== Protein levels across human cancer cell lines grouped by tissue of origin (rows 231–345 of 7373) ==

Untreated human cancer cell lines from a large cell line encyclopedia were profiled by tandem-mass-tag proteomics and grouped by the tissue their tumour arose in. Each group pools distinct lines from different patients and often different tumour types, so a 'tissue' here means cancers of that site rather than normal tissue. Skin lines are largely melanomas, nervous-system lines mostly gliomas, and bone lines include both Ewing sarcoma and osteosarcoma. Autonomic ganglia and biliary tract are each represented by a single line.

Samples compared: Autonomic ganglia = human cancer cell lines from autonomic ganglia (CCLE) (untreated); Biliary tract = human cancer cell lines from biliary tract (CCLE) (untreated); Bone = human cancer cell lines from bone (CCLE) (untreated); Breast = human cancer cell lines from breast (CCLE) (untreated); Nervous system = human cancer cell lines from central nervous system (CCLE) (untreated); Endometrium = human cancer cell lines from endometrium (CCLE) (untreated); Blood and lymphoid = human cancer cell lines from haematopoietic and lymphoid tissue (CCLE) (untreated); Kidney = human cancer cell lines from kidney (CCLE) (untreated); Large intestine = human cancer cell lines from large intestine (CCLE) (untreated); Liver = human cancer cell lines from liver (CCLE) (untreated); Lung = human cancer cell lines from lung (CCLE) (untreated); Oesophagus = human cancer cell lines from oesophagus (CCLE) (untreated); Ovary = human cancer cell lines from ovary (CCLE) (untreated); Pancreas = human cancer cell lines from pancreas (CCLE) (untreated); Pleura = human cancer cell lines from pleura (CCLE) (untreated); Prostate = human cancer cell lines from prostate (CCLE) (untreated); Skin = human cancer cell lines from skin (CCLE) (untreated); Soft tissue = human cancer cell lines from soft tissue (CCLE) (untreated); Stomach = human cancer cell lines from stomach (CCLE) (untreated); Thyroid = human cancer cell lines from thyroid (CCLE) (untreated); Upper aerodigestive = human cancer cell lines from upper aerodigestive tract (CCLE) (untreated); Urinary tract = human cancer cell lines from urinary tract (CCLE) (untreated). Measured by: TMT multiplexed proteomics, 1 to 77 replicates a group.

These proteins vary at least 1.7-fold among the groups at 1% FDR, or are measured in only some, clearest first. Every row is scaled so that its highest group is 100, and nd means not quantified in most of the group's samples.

gene name,name,Autonomic ganglia,Biliary tract,Bone,Breast,Nervous system,Endometrium,Blood and lymphoid,Kidney,Large intestine,Liver,Lung,Oesophagus,Ovary,Pancreas,Pleura,Prostate,Skin,Soft tissue,Stomach,Thyroid,Upper aerodigestive,Urinary tract
SYK,Tyrosine-protein kinase SYK,17,38,12,17,12,14,100,20,63,14,18,27,15,22,12,16,15,10,29,9,27,15
TMEM115,Transmembrane protein 115,49,62,45,58,96,63,17,52,45,60,51,56,64,50,76,66,59,69,50,100,48,46
PTPRK,Receptor-type tyrosine-protein phosphatase kappa,100,52,59,51,50,41,9,38,45,44,25,57,28,41,23,33,18,12,38,37,55,46
STXBP1,Syntaxin-binding protein 1,39,33,18,26,66,26,19,24,34,31,33,14,27,31,70,39,100,41,36,72,23,30
ALDH7A1,Alpha-aminoadipic semialdehyde dehydrogenase,91,85,100,59,56,79,11,36,45,62,47,22,69,56,57,80,47,98,37,79,52,34
BAIAP2L1,BAR/IMD domain-containing adapter protein 2-like 1,16,62,11,41,18,76,11,60,60,43,52,100,54,85,28,42,27,36,75,29,77,43
HOOK1,Protein Hook homolog 1,30,40,46,45,8,80,11,34,51,30,26,54,57,29,8,100,9,10,43,10,25,25
CD151,CD151 antigen,15,17,15,17,38,25,7,46,24,20,21,19,29,31,33,21,18,22,22,100,29,29
FAM83H,Protein FAM83H,11,40,12,57,10,36,13,29,39,23,24,66,39,53,44,28,21,21,45,21,100,29
GPC6,Glypican-6,13,100,34,4,30,4,2,14,2,18,4,2,5,2,13,nd,6,7,2,6,2,3
NNMT,Nicotinamide N-methyltransferase,26,100,6,8,37,4,5,80,6,21,17,6,27,8,78,6,20,9,10,87,9,7
GNA11,Guanine nucleotide-binding protein subunit alpha-11,32,55,38,38,61,43,15,46,41,41,40,40,47,46,51,37,38,45,48,100,45,52
MLPH,Melanophilin,41,36,13,41,57,11,8,19,21,22,32,9,13,37,100,93,78,6,38,28,13,22
ARHGAP30,Rho GTPase-activating protein 30,5,7,4,nd,4,5,100,nd,nd,nd,nd,3,4,3,6,nd,nd,4,nd,2,5,nd
CSPG4,Chondroitin sulfate proteoglycan 4,33,16,11,16,81,15,14,16,15,17,17,17,24,15,65,15,100,86,14,62,23,18
SERPINE2,Glia-derived nexin,13,5,31,14,63,10,12,24,18,24,14,15,11,20,25,12,100,14,13,38,22,19
PTPRF,Receptor-type tyrosine-protein phosphatase F,48,62,60,63,29,42,14,35,36,55,41,100,56,48,98,70,24,30,51,34,62,73
PALS1,Protein PALS1,52,54,60,56,50,100,18,46,49,50,46,84,88,52,40,96,36,47,41,41,59,45
L1RE1,LINE-1 retrotransposable element ORF1 protein,13,12,12,20,13,18,10,9,28,41,31,100,19,18,12,89,15,9,36,15,73,25
RAVER1,,30,25,45,35,21,38,100,26,41,32,36,38,35,40,23,47,29,33,39,17,37,32
YES1,Tyrosine-protein kinase,70,65,85,55,70,93,18,54,52,63,50,100,87,59,55,71,43,82,72,74,78,53
ASS1,Argininosuccinate synthase,100,3,13,16,4,6,5,3,16,6,4,7,7,5,3,2,2,2,7,4,5,3
IQGAP2,Ras GTPase-activating-like protein IQGAP2,13,65,14,17,12,10,74,13,46,100,12,13,20,13,7,16,15,8,77,13,13,12
DEF6,Differentially expressed in FDCP 6 homolog,18,25,16,41,14,26,100,16,36,28,23,47,22,35,29,18,19,14,22,25,37,31
CD53,Leukocyte surface antigen CD53,8,6,4,nd,nd,nd,100,nd,nd,nd,nd,nd,nd,nd,nd,nd,nd,4,nd,3,nd,nd
PLD4,spleen exonuclease,1,14,9,nd,10,9,100,nd,nd,nd,nd,nd,nd,10,6,5,nd,8,nd,5,nd,nd
CYB561,Transmembrane ascorbate-dependent reductase CYB561,100,66,27,80,56,54,10,25,39,14,31,55,29,87,10,60,18,14,67,30,54,49
ITGA4,Integrin alpha-4,23,11,20,14,27,9,100,18,11,18,14,14,13,11,57,13,37,37,12,28,15,10
RAB38,Ras-related protein Rab-38,10,35,8,8,10,7,9,15,7,6,10,28,15,11,15,7,100,6,11,23,80,11
ATOX1,Copper transport protein ATOX1,31,12,20,36,28,17,68,23,27,20,26,16,24,25,38,32,100,27,24,20,17,27
S100A16,Protein S100-A16,27,49,7,91,38,22,7,45,53,22,24,74,41,53,71,7,22,26,51,100,74,63
CDV3,Protein CDV3 homolog,29,15,25,30,17,19,100,36,34,21,30,28,24,27,32,21,30,19,33,22,23,24
COL4A2,Collagen alpha-2(IV) chain,23,74,79,21,79,90,10,84,11,45,17,48,69,15,44,11,65,27,8,100,39,37
SERPINE1,Plasminogen activator inhibitor 1,89,33,7,6,70,7,5,62,6,22,9,8,13,16,100,6,7,43,7,51,18,51
TINAGL1,Tubulointerstitial nephritis antigen-like,5,17,10,12,10,22,6,49,25,13,9,37,26,36,21,11,9,7,31,46,100,53
MAP1B,Microtubule-associated protein 1B,74,5,16,7,100,10,6,69,6,8,28,9,12,9,72,17,14,25,5,43,9,13
CD9,CD9 antigen,8,14,9,77,48,53,9,13,93,17,36,61,82,77,44,55,32,26,73,63,100,54
TMEM106B,Transmembrane protein 106B,42,100,38,34,60,37,13,48,34,41,34,29,33,86,58,33,50,37,46,30,37,30
EPHA2,Ephrin type-A receptor 2,34,61,45,23,59,27,10,92,48,42,38,59,81,87,89,18,21,77,100,100,47,96
C6orf132,Uncharacterized protein C6orf132,14,31,16,58,11,60,13,26,60,22,20,69,43,51,18,86,16,12,100,15,80,34
PDLIM4,PDZ and LIM domain protein 4,32,3,33,4,36,4,2,3,2,3,3,9,5,5,75,2,16,4,3,100,7,3
BAIAP2,BAR/IMD domain-containing adapter protein 2,25,71,33,73,61,63,15,61,53,36,33,99,88,80,100,67,36,29,60,58,79,41
KLF5,Krueppel-like factor 5,18,16,17,26,16,50,11,20,66,24,25,100,44,57,35,43,18,16,48,22,91,47
ST14,Suppressor of tumorigenicity 14 protein,6,15,6,30,6,100,10,10,46,11,10,57,13,35,5,74,8,8,49,6,68,31
EPN2,Epsin-2,57,100,69,62,85,93,20,51,41,56,60,73,62,64,98,60,46,62,49,67,64,58
CCND1,G1/S-specific cyclin-D1,3,5,8,5,4,6,1,5,4,4,3,3,4,4,100,7,6,4,7,4,4,4
LYPLAL1,Lysophospholipase-like protein 1,41,100,52,62,59,12,64,59,61,62,55,51,19,63,95,69,59,54,58,63,56,44
CAPN5,Calpain-5,16,100,14,18,53,19,9,22,42,28,20,14,38,28,35,29,25,24,35,77,18,27
DENND1C,DENN domain-containing protein 1C,nd,nd,11,nd,7,11,100,nd,nd,nd,nd,10,nd,nd,nd,9,nd,9,nd,4,nd,nd
GPRC5A,Retinoic acid-induced protein 3,4,34,4,14,7,13,4,19,37,6,18,30,31,61,100,3,8,9,27,10,27,26
SYNJ2BP,Synaptojanin-2-binding protein,100,29,59,52,63,60,20,33,55,49,58,58,56,56,61,83,52,62,55,50,81,59
UPF3B,Regulator of nonsense transcripts 3B,35,21,34,38,28,31,100,28,51,31,41,33,35,32,20,24,31,31,43,25,30,35
COL4A1,Collagen alpha-1(IV) chain,29,96,63,13,65,100,5,55,6,44,12,37,40,7,22,14,43,18,10,42,27,42
LOXL3,Lysyl oxidase homolog 3,21,nd,15,14,100,12,13,12,15,15,14,14,14,12,21,8,51,91,17,51,10,16
PKP1,Plakophilin-1,nd,nd,41,7,5,5,5,nd,5,nd,4,54,5,6,5,11,nd,5,3,6,100,4
MMP14,Matrix metalloproteinase-14,51,8,44,20,83,14,12,48,20,39,24,45,22,49,35,9,63,82,65,65,100,66
DSC2,Desmocollin-2,9,20,15,39,10,45,9,23,54,32,16,100,31,35,12,61,10,11,34,17,96,18
FBLIM1,Filamin-binding LIM protein 1,64,6,48,20,33,39,7,9,28,41,21,38,41,23,45,21,11,20,38,100,37,31
S100A2,Protein S100-A2,nd,nd,4,6,5,7,3,3,6,3,3,65,8,6,4,5,4,10,3,23,100,13
RNF113A,E3 ubiquitin-protein ligase RNF113A,28,20,24,41,21,32,100,27,43,41,37,39,28,30,24,40,39,23,45,23,32,40
RASSF5,Ras association domain-containing protein 5,5,nd,10,nd,11,11,100,nd,nd,nd,nd,nd,nd,nd,10,21,nd,9,nd,13,nd,nd
CCN1,CCN family member 1,26,33,20,13,18,36,5,33,7,14,15,15,22,14,100,10,7,19,9,58,18,20
MET,Hepatocyte growth factor receptor,8,40,12,20,35,49,8,100,46,35,33,47,38,62,46,10,21,28,31,44,59,35
MLANA,Melanoma antigen recognized by T-cells 1,nd,nd,2,nd,nd,nd,nd,4,nd,nd,nd,nd,nd,nd,9,nd,100,nd,nd,6,nd,nd
CORO7,Coronin-7,33,23,27,28,21,26,100,45,39,26,31,26,26,30,30,26,35,34,29,25,28,27
LDHB,L-lactate dehydrogenase B chain,67,11,64,33,44,58,100,93,55,18,63,42,62,28,68,56,88,73,35,39,43,55
AGRN,Agrin,28,88,48,57,68,100,16,67,41,75,45,89,81,66,76,70,37,68,53,98,86,67
ESRP2,Epithelial splicing regulatory protein 2,16,57,18,63,11,51,13,17,46,34,29,59,26,47,19,100,14,10,42,12,55,42
SERPINH1,Serpin H1,49,69,82,43,87,56,12,35,21,36,31,49,56,30,54,14,37,100,39,60,48,37
STK4,Serine/threonine-protein kinase 4,33,21,32,34,23,23,100,44,35,34,33,30,28,29,69,22,40,26,38,35,28,52
DAG1,Dystroglycan 1,30,61,43,66,77,84,19,42,41,56,50,66,74,47,36,77,52,100,53,31,46,69
COL1A1,Collagen alpha-1(I) chain,13,100,17,4,14,3,3,4,3,5,3,3,4,3,6,2,3,9,2,7,5,5
P3H2,Prolyl 3-hydroxylase 2,15,73,40,26,70,29,11,95,15,33,23,44,61,26,46,17,29,23,20,44,100,58
CDH4,Cadherin-4,83,85,42,8,100,20,4,43,3,32,12,23,24,9,24,6,19,14,4,76,9,21
ANXA4,Annexin A4,14,54,11,22,24,31,15,100,41,36,17,15,24,25,23,18,19,27,24,21,23,19
TBC1D2,TBC1 domain family member 2A,8,11,8,15,14,13,7,59,15,11,13,21,13,19,100,9,7,12,13,47,29,22
LGALS4,Galectin-4,2,nd,nd,3,3,nd,nd,nd,63,nd,nd,3,nd,4,5,3,nd,4,100,2,nd,nd
CDC42BPB,Serine/threonine-protein kinase MRCK beta,31,85,40,41,54,44,16,50,44,44,46,39,52,45,44,35,38,56,42,100,43,36
SEPTIN6,Septin-6,100,26,26,29,17,13,81,22,15,25,21,15,19,17,15,15,24,25,23,11,12,11
PLIN2,Perilipin-2,42,11,14,35,7,8,100,83,32,94,39,9,29,25,40,23,35,21,9,9,8,38
DES,Desmin,31,40,16,9,72,8,12,36,6,10,11,8,20,11,28,8,40,58,6,100,8,7
LAMA5,Laminin subunit alpha-5,98,100,28,39,52,73,15,65,33,63,36,57,74,69,38,57,24,51,31,94,67,50
HABP2,Factor VII-activating protease,nd,24,43,17,8,17,100,10,19,27,20,18,15,8,22,17,18,12,15,1,nd,11
MYB,Transcriptional activator Myb,9,13,11,nd,10,8,100,nd,nd,nd,nd,nd,nd,nd,8,nd,nd,17,nd,7,10,nd
PLEKHO2,Pleckstrin homology domain-containing family O member 2,100,20,35,26,43,28,98,32,27,40,34,27,39,33,56,22,92,47,31,47,29,50
CELF2,CUGBP Elav-like family member 2,22,23,25,22,18,30,100,21,22,24,27,22,21,23,18,18,30,21,18,25,26,24
MUC13,Mucin-13,7,9,8,4,3,5,5,6,100,7,5,4,4,9,5,4,4,5,12,3,5,3
STMN2,Stathmin-2,74,11,48,29,23,22,100,22,25,18,23,15,26,31,16,22,29,27,20,22,18,30
SDC1,Syndecan-1,16,53,14,39,44,31,9,47,36,53,42,72,35,54,59,35,15,53,42,24,100,34
ANXA3,Annexin A3,8,32,9,20,6,36,7,24,52,16,16,27,30,34,64,18,7,6,45,100,19,29
TBX3,T-box transcription factor TBX3,36,nd,32,12,17,10,5,9,17,14,9,8,9,6,30,100,17,13,19,6,11,13
ALDH1A3,Retinaldehyde dehydrogenase 3,9,30,4,9,9,4,4,7,5,4,6,30,5,53,100,10,15,4,6,33,22,13
RGS14,Regulator of G-protein signaling 14,nd,15,9,nd,18,9,100,nd,nd,17,nd,nd,9,10,9,7,nd,8,12,10,12,12
PALLD,Palladin,17,36,26,29,100,40,9,89,18,47,39,50,35,24,39,33,24,60,24,49,33,29
MEF2C,Myocyte-specific enhancer factor 2C,3,3,11,nd,11,7,100,nd,nd,nd,nd,nd,nd,nd,nd,7,nd,6,nd,7,nd,nd
PPL,Periplakin,17,10,14,44,16,61,11,23,46,24,23,100,57,66,14,22,13,9,31,31,95,44
ANTXR1,Anthrax toxin receptor 1,79,5,41,20,68,25,6,15,7,18,22,21,19,18,69,24,26,35,15,100,18,24
ZNF330,Zinc finger protein 330,73,21,35,42,36,34,100,43,41,31,39,27,32,36,39,51,50,32,49,31,28,31
SYNPO,Synaptopodin,24,51,73,12,61,10,7,100,11,23,15,11,32,16,32,6,13,23,11,24,48,16
SYTL1,Synaptotagmin-like protein 1,5,15,18,49,11,53,58,22,47,22,20,100,30,37,22,64,13,43,41,16,93,53
FAM83B,Protein FAM83B,44,nd,20,33,15,40,12,13,67,14,16,100,20,44,14,17,12,13,56,12,89,30
ABRACL,Costars family protein ABRACL,15,nd,13,34,8,19,100,27,39,19,19,19,15,18,18,22,28,8,40,17,15,24
SPART,Spartin,66,38,100,21,44,21,30,76,10,18,37,23,28,24,83,16,67,59,10,44,26,48
MTARC1,Mitochondrial amidoxime-reducing component 1,38,100,7,14,6,21,5,9,18,23,13,21,16,13,10,63,4,4,11,2,8,10
CRACR2A,EF-hand calcium-binding domain-containing protein 4B,9,nd,15,23,10,11,100,18,35,15,20,23,21,29,82,8,22,11,35,6,47,12
STK10,Serine/threonine-protein kinase 10,36,26,21,38,36,27,100,45,34,22,30,30,27,33,64,20,82,33,41,58,30,43
ITGA2,Integrin alpha-2,80,28,13,29,41,36,8,17,40,25,33,71,18,83,66,58,20,9,58,97,60,100
CCDC88B,Coiled-coil domain-containing protein 88B,nd,19,16,nd,17,15,100,18,nd,17,nd,24,20,19,13,19,26,12,19,19,20,nd
NOTCH3,Neurogenic locus notch homolog protein 3,100,11,42,35,12,31,7,9,8,13,16,30,16,9,14,32,8,48,9,8,29,29
MAP4K1,Mitogen-activated protein kinase kinase kinase kinase 1,nd,nd,16,nd,13,16,100,nd,nd,nd,nd,nd,16,nd,15,14,nd,18,nd,9,nd,nd
S100A10,Protein S100-A10,59,51,15,44,70,66,10,100,57,49,54,67,70,88,53,11,33,31,64,68,93,53
MYOF,Myoferlin,13,100,10,38,66,37,9,95,32,33,48,47,54,75,93,11,25,42,43,44,66,45
NEFH,Neurofilament heavy polypeptide,62,89,36,8,84,7,14,66,6,9,16,7,30,19,32,9,67,45,7,100,9,4
FKBP14,Peptidyl-prolyl cis-trans isomerase FKBP14,100,59,46,30,58,54,11,42,15,32,28,45,31,23,33,27,58,58,19,38,50,45
FAM169A,Soluble lamin-associated protein of 75 kDa,18,18,43,21,31,100,9,12,37,39,28,35,26,29,23,36,15,58,37,11,48,38